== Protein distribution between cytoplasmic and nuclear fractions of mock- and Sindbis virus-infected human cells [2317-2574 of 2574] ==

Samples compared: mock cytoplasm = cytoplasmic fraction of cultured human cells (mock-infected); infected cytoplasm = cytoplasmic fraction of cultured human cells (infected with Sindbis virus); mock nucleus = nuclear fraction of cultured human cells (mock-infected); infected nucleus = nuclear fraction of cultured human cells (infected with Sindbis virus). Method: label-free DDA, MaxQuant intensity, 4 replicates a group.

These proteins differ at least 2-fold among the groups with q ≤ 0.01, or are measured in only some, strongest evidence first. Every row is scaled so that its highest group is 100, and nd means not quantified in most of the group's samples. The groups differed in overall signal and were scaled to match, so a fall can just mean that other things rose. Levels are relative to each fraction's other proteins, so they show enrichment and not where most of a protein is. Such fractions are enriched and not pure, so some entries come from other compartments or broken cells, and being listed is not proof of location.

gene	mock cytoplasm	infected cytoplasm	mock nucleus	infected nucleus
LUC7L2/FMC1	47	49	94	100
COX5A	85	27	100	28
MAP4	100	98	43	41
ACSL4	100	46	nd	nd
CDCA2	nd	nd	100	29
TMED1	98	100	28	nd
HMCES	100	25	nd	nd
CUL4B	39	46	100	87
MBNL1	38	45	100	73
RPS11	40	50	78	100
HIGD1A/HIGD1C	100	50	58	31
GNPAT	26	31	nd	100
RPL7	43	62	84	100
RTCB	37	57	78	100
ARPC1A	60	100	35	58
MRPS35	96	100	40	29
DARS2	90	100	46	40
IKBIP	100	43	51	24
CAPZB	78	100	44	68
PCBP1	50	54	100	75
FOXK1	69	61	21	100
EIF3B	56	69	46	100
RNF213	27	21	64	100
SLC25A5	93	100	64	27
EIF3K	54	42	48	100
PCGF1	nd	nd	100	32
POLD1	100	56	21	nd
UBE2D3/UBE2D2	71	100	53	28
MTHFD2	100	76	22	nd
TNPO1	78	100	50	45
EIF3J	43	52	51	100
MCRIP1	100	97	27	70
YWHAG	93	100	44	62
HMGB3	81	100	23	40
DNAJC2	44	61	100	86
HK1	47	58	100	76
CCNB1	45	36	100	32
EIF4H	85	100	38	49
CLPB	56	39	46	100
RNF40	73	50	100	50
NELFB	93	100	38	nd
HAUS5	100	79	30	nd
MRPS22	100	99	64	43
CSNK2B	38	50	100	94
SLC25A13	65	71	100	25
CCAR2	42	52	100	49
SFXN2	100	72	33	nd
MTCH2	36	49	100	35
MRPL49	94	100	35	55
RTRAF	39	48	100	90
PTPRF	100	29	nd	nd
AP2S1	75	37	93	100
DLX2/DLX6/DLX1/…	nd	nd	100	41
XRCC4	82	100	24	41
UBR7	100	70	30	nd
SUDS3	nd	nd	100	49
POU2F1/POU2F2/POU2F3	48	39	44	100
RPL27	40	54	73	100
YTHDF2	49	44	74	100
PLOD1	100	89	64	35
UFL1	99	100	41	45
RPL36	32	76	75	100
NDUFV2	89	50	100	29
TMA7	100	84	52	31
PALLD	100	33	nd	nd
NMT1	57	100	49	38
LSM12	46	45	nd	100
NDUFV1	97	41	100	27
UBE2I	46	52	73	100
RAC3	98	100	32	nd
RPL31	45	64	90	100
RPS20	38	45	88	100
TMEM9	100	29	nd	nd
KPNA6/KPNA5	48	63	100	94
RPS7	49	50	100	94
NDUFA10	97	100	66	26
HIF1AN	100	27	nd	nd
EIF2D	75	100	33	59
DHPS	100	38	nd	nd
QRSL1	100	38	nd	nd
LRRC47	100	96	44	52
IFT27	98	100	26	36
MRPL38	93	100	29	43
PPP6C	99	100	64	38
MRPL39	100	76	34	29
GFM1	100	87	nd	32
DNAJC1	100	44	26	nd
ZC3H4	30	31	100	95
PAIP2	100	31	nd	nd
AIMP2	63	100	36	64
NDUFB5	66	34	100	42
GBA1	100	96	35	36
USP9X	47	51	56	100
SDE2	42	nd	100	nd
GINS2	100	94	32	71
GIPC1	99	100	65	30
TBL1XR1	37	47	100	69
SHOC2	33	41	100	78
ZNF768	nd	nd	50	100
GLE1	nd	nd	66	100
TIMM50	100	98	41	48
EIF5	100	99	61	44
RPS19BP1	nd	nd	100	56
RPS27L	43	43	97	100
NDUFA8	89	29	100	29
RPS19	44	45	86	100
PIN1	85	100	72	42
TRIR	37	63	100	59
NOB1	100	54	30	70
INTS10	nd	nd	100	29
RPL18A	42	68	100	87
DPY30	nd	nd	39	100
RPS17	49	57	90	100
PURB	32	41	48	100
DST	30	74	100	58
EIF4G2	47	46	56	100
FAU	43	52	83	100
UNG	100	37	nd	nd
CCDC22	100	48	nd	nd
RAB35	31	49	82	100
PARP2	nd	nd	100	40
UQCRC2	81	67	100	35
MLEC	86	100	56	38
BAIAP2L1	100	92	32	nd
MFN2	100	33	nd	nd
HOXA13	nd	nd	100	40
KPNA1	42	43	100	91
PPIA	80	100	54	44
ZC3H13	nd	nd	63	100
PLXNB2	100	40	nd	nd
CNOT2	83	100	43	34
MRPL43	85	100	54	35
PIK3R4	100	31	nd	nd
RPS16	49	54	81	100
PLOD2	100	35	nd	nd
KATNA1	100	31	36	nd
GATC	100	34	nd	nd
RABAC1	100	33	nd	nd
HMGB2	93	100	59	49
PHB2	95	100	89	34
GINS3	100	90	32	nd
PRKAR1A	100	35	37	35
ESYT2	90	100	46	nd
CFL2	46	56	80	100
DCTN4	85	100	34	nd
MYCBP	100	96	52	39
CCDC47	96	100	75	43
MRPL17	100	68	40	35
SSR4	100	89	44	42
CC2D1A	100	96	69	44
TWF1	94	100	64	50
YWHAB	100	100	49	71
DBR1	71	100	35	nd
SKIC8	61	89	100	48
DNAJA2	70	100	47	56
EGLN1	100	72	38	nd
OSTF1	100	91	36	nd
POP7	nd	nd	100	42
CTSA	44	70	100	41
SLC30A7	84	100	nd	36
DNAJC7	87	100	46	84
MOGS	66	100	71	40
EIF2S1	48	67	99	100
COQ5	36	100	nd	nd
ZFP91	69	42	100	nd
SYNGR2	80	100	nd	39
RPL3	47	78	100	100
ATP6V1H	91	100	44	98
TELO2	100	38	73	93
RPL38	48	68	87	100
IARS2	48	52	58	100
AFDN	60	78	47	100
STXBP2	79	100	nd	41
RBM5	nd	nd	100	44
WDR11	86	100	46	nd
ISG20L2	nd	nd	100	38
TTK	100	42	nd	nd
DLAT	100	96	38	55
COA6	100	94	44	nd
PNPT1	90	100	49	54
GGCT	43	100	nd	nd
SQSTM1	53	48	100	94
MRPL15	99	100	41	67
RFX1	nd	nd	51	100
MAGT1	100	67	39	nd
YWHAH	89	100	49	62
ARHGEF7	100	82	41	nd
DCAF8	100	46	nd	nd
MRPL46	93	100	53	50
SCAF1	nd	nd	100	68
IMP3	nd	nd	100	75
HARS2	100	44	nd	nd
L3MBTL3	nd	nd	100	43
H1-0	nd	nd	37	100
CACNA1S	nd	nd	50	100
RPL17	49	66	91	100
USP48	45	79	100	nd
FASTKD5	100	44	nd	nd
SLC25A10	100	45	nd	71
NIPSNAP2	100	47	nd	nd
GOLGB1	54	46	100	74
FDFT1	100	77	85	46
CRLF3	100	85	nd	48
YIPF3	100	47	nd	nd
KCTD15	100	45	nd	nd
EP400	nd	nd	100	75
ARHGEF2	48	51	100	90
OGA	48	67	100	92
PRKCA	47	68	100	nd
C1QBP	47	58	47	100
AP2B1	58	49	91	100
TMEM43	97	100	74	48
ZYX	87	100	50	66
POLR1B	48	51	100	79
WDR46	nd	nd	100	81
CDCA8	nd	nd	100	58
TMSB10	100	62	nd	nd
POLR1F	nd	nd	100	84
H2AC6/H2AC25/H2AC4	nd	nd	77	100
SURF6	nd	nd	100	64
SVIL	nd	nd	68	100
MACROH2A1	nd	nd	68	100
MAX	nd	nd	60	100
CBX8	nd	nd	90	100
HEBP2	86	100	nd	nd
SP3	nd	nd	100	80
ZNF593	nd	nd	100	83
BRD7	nd	nd	66	100
TASOR	nd	nd	91	100
TUBB8	87	100	nd	nd
NCBP3	nd	nd	92	100
NCOA5	nd	nd	75	100
EHMT1	nd	nd	100	93
MECP2	nd	nd	75	100
MACROH2A2	nd	nd	79	100
MPHOSPH8	nd	nd	100	79
CTDSPL2	nd	nd	100	74
IMP4	nd	nd	100	78
MCM3AP	nd	nd	76	100
RSL24D1	nd	nd	100	80
GLYR1	nd	nd	100	97
ZNF384	nd	nd	100	84
POLR1E	nd	nd	82	100
RBM15B	nd	nd	84	100
SENP3	nd	nd	89	100
DNPH1	90	100	nd	nd
ARL8A	100	89	nd	nd
NSD3	nd	nd	100	95
RBM4B	nd	nd	100	94
NUP42	nd	nd	99	100
SNRNP27	nd	nd	100	96
ZNF512B	nd	nd	100	94
PHPT1	95	100	nd	nd
C19orf47	nd	nd	97	100
C5orf24	nd	nd	100	97
BRPF1	nd	nd	100	100
NGDN	nd	nd	100	100
PHC2	nd	nd	100	100